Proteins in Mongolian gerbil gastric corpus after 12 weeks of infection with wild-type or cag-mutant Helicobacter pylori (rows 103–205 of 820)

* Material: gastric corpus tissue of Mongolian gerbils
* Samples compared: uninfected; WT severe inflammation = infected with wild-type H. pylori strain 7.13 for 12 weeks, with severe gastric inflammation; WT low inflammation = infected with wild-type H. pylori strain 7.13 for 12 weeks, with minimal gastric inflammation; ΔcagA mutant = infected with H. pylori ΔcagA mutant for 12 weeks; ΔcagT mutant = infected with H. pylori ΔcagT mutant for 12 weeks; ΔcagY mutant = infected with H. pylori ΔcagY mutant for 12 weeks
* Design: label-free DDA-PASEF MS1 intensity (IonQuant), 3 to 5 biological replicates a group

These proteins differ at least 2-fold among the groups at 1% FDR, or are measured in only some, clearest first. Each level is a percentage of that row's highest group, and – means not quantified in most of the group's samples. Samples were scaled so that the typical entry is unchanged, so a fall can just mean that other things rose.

protein 58 isoform X1 (XP_021510050.1): uninfected = 32, WT severe inflammation = 100, WT low inflammation = 27, ΔcagA mutant = 18, ΔcagT mutant = 25, ΔcagY mutant = 24; domain-binding protein 1 isoform X1 (XP_021509686.1): uninfected = –, WT severe inflammation = 100, WT low inflammation = 13, ΔcagA mutant = –, ΔcagT mutant = 17, ΔcagY mutant = 12; dehydrogenase (XP_021483598.1): uninfected = 72, WT severe inflammation = 18, WT low inflammation = 96, ΔcagA mutant = 100, ΔcagT mutant = 83, ΔcagY mutant = 81; component 10 (XP_021491864.1): uninfected = 18, WT severe inflammation = 100, WT low inflammation = 14, ΔcagA mutant = 21, ΔcagT mutant = 22, ΔcagY mutant = 22; synthase subunit d (XP_021491088.1): uninfected = 92, WT severe inflammation = 20, WT low inflammation = 89, ΔcagA mutant = 86, ΔcagT mutant = 100, ΔcagY mutant = 98; dehydrogenase (XP_021496278.1): uninfected = 93, WT severe inflammation = 16, WT low inflammation = 84, ΔcagA mutant = 100, ΔcagT mutant = 91, ΔcagY mutant = 65; protein-like 1 (XP_021482505.1): uninfected = 100, WT severe inflammation = 11, WT low inflammation = 61, ΔcagA mutant = 63, ΔcagT mutant = 80, ΔcagY mutant = 98; inhibitor heavy chain H1 isoform X2 (XP_021490888.1): uninfected = 15, WT severe inflammation = 100, WT low inflammation = 13, ΔcagA mutant = 18, ΔcagT mutant = 11, ΔcagY mutant = 13; delta isomerase 1 (XP_021500381.1): uninfected = 97, WT severe inflammation = 20, WT low inflammation = 92, ΔcagA mutant = 100, ΔcagT mutant = 91, ΔcagY mutant = 72; disulfide-isomerase A2 (XP_021492818.1): uninfected = 94, WT severe inflammation = 15, WT low inflammation = 83, ΔcagA mutant = 100, ΔcagT mutant = 87, ΔcagY mutant = 78; diphosphatase (XP_021504089.1): uninfected = 20, WT severe inflammation = 100, WT low inflammation = 20, ΔcagA mutant = 21, ΔcagT mutant = 20, ΔcagY mutant = 23; S-transferase A2 (XP_021512122.1): uninfected = 56, WT severe inflammation = 8, WT low inflammation = 42, ΔcagA mutant = 100, ΔcagT mutant = 48, ΔcagY mutant = 56; hydratase (XP_021502204.1): uninfected = 96, WT severe inflammation = 20, WT low inflammation = 98, ΔcagA mutant = 100, ΔcagT mutant = 92, ΔcagY mutant = 71; isoform X1 (XP_021499192.1): uninfected = 100, WT severe inflammation = 5, WT low inflammation = 63, ΔcagA mutant = 27, ΔcagT mutant = 86, ΔcagY mutant = 92; androgen-regulated gene protein isoform X1 (XP_021495812.1): uninfected = 76, WT severe inflammation = 13, WT low inflammation = 97, ΔcagA mutant = 56, ΔcagT mutant = 68, ΔcagY mutant = 100; hydratase domain-containing protein 2 (XP_021516762.1): uninfected = 52, WT severe inflammation = 8, WT low inflammation = 100, ΔcagA mutant = 45, ΔcagT mutant = 55, ΔcagY mutant = 56; c oxidase subunit 6B1 (XP_021497016.1): uninfected = 93, WT severe inflammation = 15, WT low inflammation = 80, ΔcagA mutant = 100, ΔcagT mutant = 71, ΔcagY mutant = 69.
facilitator superfamily domain-containing protein 4A isoform X1 (XP_021492068.1): uninfected = 85, WT severe inflammation = 13, WT low inflammation = 83, ΔcagA mutant = 100, ΔcagT mutant = 86, ΔcagY mutant = 82; membrane-associated protein 2 (XP_021495151.1): uninfected = 13, WT severe inflammation = 100, WT low inflammation = 14, ΔcagA mutant = –, ΔcagT mutant = 15, ΔcagY mutant = 11; [Meriones unguiculatus] (XP_021512431.1): uninfected = 17, WT severe inflammation = 100, WT low inflammation = –, ΔcagA mutant = –, ΔcagT mutant = 4, ΔcagY mutant = 26; dehydrogenase kinase (XP_021497310.1): uninfected = 71, WT severe inflammation = 12, WT low inflammation = 100, ΔcagA mutant = 71, ΔcagT mutant = 80, ΔcagY mutant = 58; synthase subunit e (XP_021501306.1): uninfected = 95, WT severe inflammation = 13, WT low inflammation = 74, ΔcagA mutant = 100, ΔcagT mutant = 81, ΔcagY mutant = 67; core protein isoform X1 (XP_021515650.1): uninfected = 6, WT severe inflammation = 100, WT low inflammation = 6, ΔcagA mutant = –, ΔcagT mutant = 10, ΔcagY mutant = 7; transhydrogenase (XP_021486195.1): uninfected = 65, WT severe inflammation = 18, WT low inflammation = 95, ΔcagA mutant = 100, ΔcagT mutant = 88, ΔcagY mutant = 67; dehydrogenase [ubiquinone] 1 beta subcomplex subunit 5 (XP_021505602.1): uninfected = 64, WT severe inflammation = 13, WT low inflammation = 100, ΔcagA mutant = 65, ΔcagT mutant = 67, ΔcagY mutant = 78; succinyltransferase component of 2-oxoglutarate dehydrogenase complex (XP_021489850.1): uninfected = 79, WT severe inflammation = 20, WT low inflammation = 80, ΔcagA mutant = 100, ΔcagT mutant = 72, ΔcagY mutant = 66; protein 2 isoform X1 (XP_021520537.1): uninfected = 69, WT severe inflammation = 15, WT low inflammation = 76, ΔcagA mutant = 74, ΔcagT mutant = 67, ΔcagY mutant = 100; ligase (XP_021487171.1): uninfected = 26, WT severe inflammation = 100, WT low inflammation = 28, ΔcagA mutant = 17, ΔcagT mutant = 29, ΔcagY mutant = 22; kinase 4 (XP_021491981.1): uninfected = –, WT severe inflammation = 100, WT low inflammation = 9, ΔcagA mutant = –, ΔcagT mutant = 11, ΔcagY mutant = 10; and LIM domain protein 4 isoform X1 (XP_021493011.1): uninfected = 100, WT severe inflammation = 20, WT low inflammation = 67, ΔcagA mutant = 67, ΔcagT mutant = 73, ΔcagY mutant = 100; c oxidase subunit 7B (XP_021484266.1): uninfected = 81, WT severe inflammation = 15, WT low inflammation = 55, ΔcagA mutant = 100, ΔcagT mutant = 77, ΔcagY mutant = 45; ubiquitin-protein ligase UBR4 isoform X1 (XP_021482798.1): uninfected = 25, WT severe inflammation = 100, WT low inflammation = 20, ΔcagA mutant = 14, ΔcagT mutant = 21, ΔcagY mutant = 17; phosphatase 1 regulatory subunit 12B-like (XP_021489450.1): uninfected = 72, WT severe inflammation = 5, WT low inflammation = 79, ΔcagA mutant = 54, ΔcagT mutant = 78, ΔcagY mutant = 100; exchange protein 2 isoform X1 (XP_021515022.1): uninfected = 100, WT severe inflammation = 9, WT low inflammation = 76, ΔcagA mutant = 85, ΔcagT mutant = 96, ΔcagY mutant = 85.
isoform X1 (XP_021514845.1): uninfected = 80, WT severe inflammation = 26, WT low inflammation = 90, ΔcagA mutant = 69, ΔcagT mutant = 88, ΔcagY mutant = 100; acid-induced protein 3 (XP_021489775.1): uninfected = 66, WT severe inflammation = 8, WT low inflammation = 59, ΔcagA mutant = 100, ΔcagT mutant = 44, ΔcagY mutant = 45; 3'-phosphoadenosine 5'-phosphosulfate synthase 2 isoform X1 (XP_021515508.1): uninfected = 26, WT severe inflammation = 100, WT low inflammation = 17, ΔcagA mutant = 24, ΔcagT mutant = 29, ΔcagY mutant = 26; transfer flavoprotein subunit beta (XP_021501466.1): uninfected = 100, WT severe inflammation = 22, WT low inflammation = 97, ΔcagA mutant = 98, ΔcagT mutant = 95, ΔcagY mutant = 77; aminotransferase (XP_021500321.1): uninfected = 100, WT severe inflammation = 23, WT low inflammation = 91, ΔcagA mutant = 76, ΔcagT mutant = 95, ΔcagY mutant = 84; A synthetase (XP_021496187.1): uninfected = 10, WT severe inflammation = 100, WT low inflammation = 16, ΔcagA mutant = 13, ΔcagT mutant = 19, ΔcagY mutant = 10; cis-trans isomerase FKBP11 isoform X1 (XP_021490582.1): uninfected = 82, WT severe inflammation = 18, WT low inflammation = 100, ΔcagA mutant = 82, ΔcagT mutant = 69, ΔcagY mutant = 84; acid-binding protein (XP_021501318.1): uninfected = 89, WT severe inflammation = 21, WT low inflammation = 56, ΔcagA mutant = 100, ΔcagT mutant = 87, ΔcagY mutant = 68; ribosomal protein S36 (XP_021519664.1): uninfected = 100, WT severe inflammation = 21, WT low inflammation = 72, ΔcagA mutant = 75, ΔcagT mutant = 71, ΔcagY mutant = 77; [Meriones unguiculatus] (XP_021501342.1): uninfected = 11, WT severe inflammation = 100, WT low inflammation = 11, ΔcagA mutant = –, ΔcagT mutant = 7, ΔcagY mutant = 21; complex subunit Mic19 (XP_021484128.1): uninfected = 99, WT severe inflammation = 24, WT low inflammation = 92, ΔcagA mutant = 100, ΔcagT mutant = 90, ΔcagY mutant = 77; subunit alpha type-5 (XP_021487392.1): uninfected = 30, WT severe inflammation = 100, WT low inflammation = 27, ΔcagA mutant = 32, ΔcagT mutant = 28, ΔcagY mutant = 24; repeat-binding factor 2 (XP_021488385.1): uninfected = 12, WT severe inflammation = 100, WT low inflammation = 19, ΔcagA mutant = –, ΔcagT mutant = –, ΔcagY mutant = –; homolog subfamily B member 12-like (XP_021482603.1): uninfected = 11, WT severe inflammation = 100, WT low inflammation = –, ΔcagA mutant = –, ΔcagT mutant = –, ΔcagY mutant = –; lipoprotein receptor-related protein 1 (XP_021513718.1): uninfected = 19, WT severe inflammation = 100, WT low inflammation = 24, ΔcagA mutant = 17, ΔcagT mutant = 14, ΔcagY mutant = 21; lyase (XP_021487155.1): uninfected = 100, WT severe inflammation = 19, WT low inflammation = 88, ΔcagA mutant = 86, ΔcagT mutant = 93, ΔcagY mutant = 89; b-c1 complex subunit Rieske (XP_021508614.1): uninfected = 100, WT severe inflammation = 22, WT low inflammation = 97, ΔcagA mutant = 92, ΔcagT mutant = 91, ΔcagY mutant = 77.
dehydrogenase [ubiquinone] iron-sulfur protein 4 (XP_021518856.1): uninfected = 59, WT severe inflammation = 8, WT low inflammation = 81, ΔcagA mutant = 42, ΔcagT mutant = 57, ΔcagY mutant = 100; growth factor receptor kinase substrate 8-like protein 2 (XP_021501898.1): uninfected = 98, WT severe inflammation = 28, WT low inflammation = 85, ΔcagA mutant = 67, ΔcagT mutant = 100, ΔcagY mutant = 82; partial (XP_021508652.1): uninfected = –, WT severe inflammation = 100, WT low inflammation = 7, ΔcagA mutant = –, ΔcagT mutant = –, ΔcagY mutant = 18; [Meriones unguiculatus] (XP_021483048.1): uninfected = 8, WT severe inflammation = 100, WT low inflammation = –, ΔcagA mutant = –, ΔcagT mutant = –, ΔcagY mutant = –; subunit alpha type-6 (XP_021514799.1): uninfected = 20, WT severe inflammation = 100, WT low inflammation = 17, ΔcagA mutant = –, ΔcagT mutant = 22, ΔcagY mutant = 25; triad nucleotide-binding protein 2 (XP_021514133.1): uninfected = 94, WT severe inflammation = 27, WT low inflammation = 100, ΔcagA mutant = 95, ΔcagT mutant = 95, ΔcagY mutant = 97; peroxidase 2 (XP_021491207.1): uninfected = 7, WT severe inflammation = 100, WT low inflammation = 14, ΔcagA mutant = –, ΔcagT mutant = 23, ΔcagY mutant = 13; synthase (XP_021498178.1): uninfected = 26, WT severe inflammation = 100, WT low inflammation = 25, ΔcagA mutant = 16, ΔcagT mutant = 37, ΔcagY mutant = 37; protein homolog (XP_021505393.1): uninfected = 90, WT severe inflammation = 24, WT low inflammation = 83, ΔcagA mutant = 100, ΔcagT mutant = 91, ΔcagY mutant = 87; factor A (XP_021483058.1): uninfected = 84, WT severe inflammation = 20, WT low inflammation = 100, ΔcagA mutant = 82, ΔcagT mutant = 89, ΔcagY mutant = 87; isoform X1 (XP_021482554.1): uninfected = 13, WT severe inflammation = 100, WT low inflammation = 22, ΔcagA mutant = 39, ΔcagT mutant = 15, ΔcagY mutant = 32; c oxidase subunit NDUFA4 (XP_021519240.1): uninfected = 89, WT severe inflammation = 20, WT low inflammation = 81, ΔcagA mutant = 100, ΔcagT mutant = 83, ΔcagY mutant = 77; protein 2 isoform X1 (XP_021495218.1): uninfected = 8, WT severe inflammation = 100, WT low inflammation = 11, ΔcagA mutant = –, ΔcagT mutant = 9, ΔcagY mutant = 9; hydratase (XP_021519411.1): uninfected = 83, WT severe inflammation = 20, WT low inflammation = 88, ΔcagA mutant = 100, ΔcagT mutant = 88, ΔcagY mutant = 65; dehydrogenase [ubiquinone] 1 alpha subcomplex subunit 7 isoform X2 (XP_021508562.1): uninfected = 100, WT severe inflammation = 22, WT low inflammation = 95, ΔcagA mutant = 98, ΔcagT mutant = 100, ΔcagY mutant = 76; UK114 isoform X1 (XP_021516175.1): uninfected = 85, WT severe inflammation = 21, WT low inflammation = 73, ΔcagA mutant = 100, ΔcagT mutant = 93, ΔcagY mutant = 90; dehydrogenase (XP_021497071.1): uninfected = 98, WT severe inflammation = 17, WT low inflammation = 97, ΔcagA mutant = 85, ΔcagT mutant = 100, ΔcagY mutant = 67.
protein 1-related protein (XP_021508430.1): uninfected = 100, WT severe inflammation = 25, WT low inflammation = 86, ΔcagA mutant = 97, ΔcagT mutant = 88, ΔcagY mutant = 79; membrane glycoprotein (XP_021492592.1): uninfected = 31, WT severe inflammation = 100, WT low inflammation = 34, ΔcagA mutant = 22, ΔcagT mutant = 13, ΔcagY mutant = 27; dehydrogenase [ubiquinone] iron-sulfur protein 8 (XP_021490117.1): uninfected = 57, WT severe inflammation = 9, WT low inflammation = 100, ΔcagA mutant = 69, ΔcagT mutant = 48, ΔcagY mutant = 84; reductase 2 (XP_021500889.1): uninfected = 87, WT severe inflammation = 13, WT low inflammation = 75, ΔcagA mutant = 100, ΔcagT mutant = 78, ΔcagY mutant = 73; transhydrogenase (XP_021517063.1): uninfected = 94, WT severe inflammation = 11, WT low inflammation = 100, ΔcagA mutant = 89, ΔcagT mutant = 81, ΔcagY mutant = 68; protein KIF13B (XP_021509964.1): uninfected = 91, WT severe inflammation = 32, WT low inflammation = 90, ΔcagA mutant = 77, ΔcagT mutant = 99, ΔcagY mutant = 100; family protein SDR39U1 (XP_021519328.1): uninfected = 86, WT severe inflammation = 14, WT low inflammation = 95, ΔcagA mutant = 92, ΔcagT mutant = 100, ΔcagY mutant = 50; biosynthesis protein COQ9 (XP_021510644.1): uninfected = 92, WT severe inflammation = 18, WT low inflammation = 87, ΔcagA mutant = 83, ΔcagT mutant = 100, ΔcagY mutant = 71; XP_021484371.1: uninfected = 11, WT severe inflammation = 100, WT low inflammation = 19, ΔcagA mutant = –, ΔcagT mutant = 9, ΔcagY mutant = 19; reductase (XP_021500504.1): uninfected = 90, WT severe inflammation = 29, WT low inflammation = 88, ΔcagA mutant = 82, ΔcagT mutant = 100, ΔcagY mutant = 79; dehydrogenase [ubiquinone] iron-sulfur protein 5-like (XP_021516757.1): uninfected = 100, WT severe inflammation = 22, WT low inflammation = 93, ΔcagA mutant = 80, ΔcagT mutant = 99, ΔcagY mutant = 75; 3-dehydrogenase (XP_021514101.1): uninfected = 34, WT severe inflammation = 12, WT low inflammation = 100, ΔcagA mutant = 50, ΔcagT mutant = 30, ΔcagY mutant = 30; A thioesterase 13 (XP_021497062.1): uninfected = 90, WT severe inflammation = 12, WT low inflammation = 43, ΔcagA mutant = 100, ΔcagT mutant = 68, ΔcagY mutant = 43; hydrolase (XP_021492806.1): uninfected = 95, WT severe inflammation = 21, WT low inflammation = 61, ΔcagA mutant = 100, ΔcagT mutant = 86, ΔcagY mutant = 74; thioesterase 1 (XP_021495154.1): uninfected = 19, WT severe inflammation = 100, WT low inflammation = 29, ΔcagA mutant = 16, ΔcagT mutant = 18, ΔcagY mutant = 24; ligase (XP_021501272.1): uninfected = 76, WT severe inflammation = 21, WT low inflammation = 79, ΔcagA mutant = 100, ΔcagT mutant = 82, ΔcagY mutant = 55; ribonucleoprotein complex subunit 4 (XP_021482608.1): uninfected = 16, WT severe inflammation = 100, WT low inflammation = 28, ΔcagA mutant = 24, ΔcagT mutant = 25, ΔcagY mutant = 32.
XP_021509737.1: uninfected = 23, WT severe inflammation = 100, WT low inflammation = 19, ΔcagA mutant = 24, ΔcagT mutant = 23, ΔcagY mutant = 19; c oxidase subunit 6C-2 (XP_021516741.1): uninfected = 87, WT severe inflammation = 22, WT low inflammation = 73, ΔcagA mutant = 100, ΔcagT mutant = 71, ΔcagY mutant = 71; proteasome non-ATPase regulatory subunit 1 (XP_021505405.1): uninfected = 36, WT severe inflammation = 100, WT low inflammation = 47, ΔcagA mutant = 19, ΔcagT mutant = 49, ΔcagY mutant = 33; reductase family 1 member C13-like (XP_021485696.1): uninfected = 100, WT severe inflammation = 22, WT low inflammation = 76, ΔcagA mutant = 86, ΔcagT mutant = 85, ΔcagY mutant = 69; leucine zipper and W2 domain-containing protein 2 (XP_021507051.1): uninfected = 16, WT severe inflammation = 100, WT low inflammation = 20, ΔcagA mutant = –, ΔcagT mutant = –, ΔcagY mutant = 14; synthetase (XP_021502913.1): uninfected = 15, WT severe inflammation = 100, WT low inflammation = 18, ΔcagA mutant = –, ΔcagT mutant = 19, ΔcagY mutant = 12; lyase subunit beta-like protein (XP_021500144.1): uninfected = 100, WT severe inflammation = 18, WT low inflammation = 99, ΔcagA mutant = 81, ΔcagT mutant = 98, ΔcagY mutant = 76; dehydrogenase (XP_021500777.1): uninfected = 97, WT severe inflammation = 25, WT low inflammation = 94, ΔcagA mutant = 100, ΔcagT mutant = 82, ΔcagY mutant = 82; XP_021500537.1: uninfected = 21, WT severe inflammation = 100, WT low inflammation = 25, ΔcagA mutant = 28, ΔcagT mutant = 19, ΔcagY mutant = 33; partial (XP_021515377.1): uninfected = 96, WT severe inflammation = 20, WT low inflammation = 98, ΔcagA mutant = 73, ΔcagT mutant = 100, ΔcagY mutant = 91; mutase (XP_021514705.1): uninfected = 86, WT severe inflammation = 19, WT low inflammation = 100, ΔcagA mutant = 72, ΔcagT mutant = 94, ΔcagY mutant = 63; protein KIF21A (XP_021504193.1): uninfected = 78, WT severe inflammation = 8, WT low inflammation = 100, ΔcagA mutant = 63, ΔcagT mutant = 61, ΔcagY mutant = 60; complex subunit SPT16 (XP_021507979.1): uninfected = 27, WT severe inflammation = 100, WT low inflammation = 30, ΔcagA mutant = 18, ΔcagT mutant = 30, ΔcagY mutant = 27; specific acyl-CoA dehydrogenase (XP_021487490.1): uninfected = 77, WT severe inflammation = 19, WT low inflammation = 89, ΔcagA mutant = 62, ΔcagT mutant = 100, ΔcagY mutant = 58; flightless-1 homolog isoform X1 (XP_021495177.1): uninfected = 21, WT severe inflammation = 100, WT low inflammation = 37, ΔcagA mutant = 14, ΔcagT mutant = 39, ΔcagY mutant = 36; factor-like protein 6-interacting protein 6 (XP_021518573.1): uninfected = 23, WT severe inflammation = 100, WT low inflammation = 27, ΔcagA mutant = 18, ΔcagT mutant = 22, ΔcagY mutant = 20; kinase B-type (XP_021511664.1): uninfected = 100, WT severe inflammation = 28, WT low inflammation = 95, ΔcagA mutant = 87, ΔcagT mutant = 94, ΔcagY mutant = 92.
N-acetylgalactosaminyltransferase 3 (XP_021482755.1): uninfected = 11, WT severe inflammation = 100, WT low inflammation = 8, ΔcagA mutant = –, ΔcagT mutant = 17, ΔcagY mutant = 15.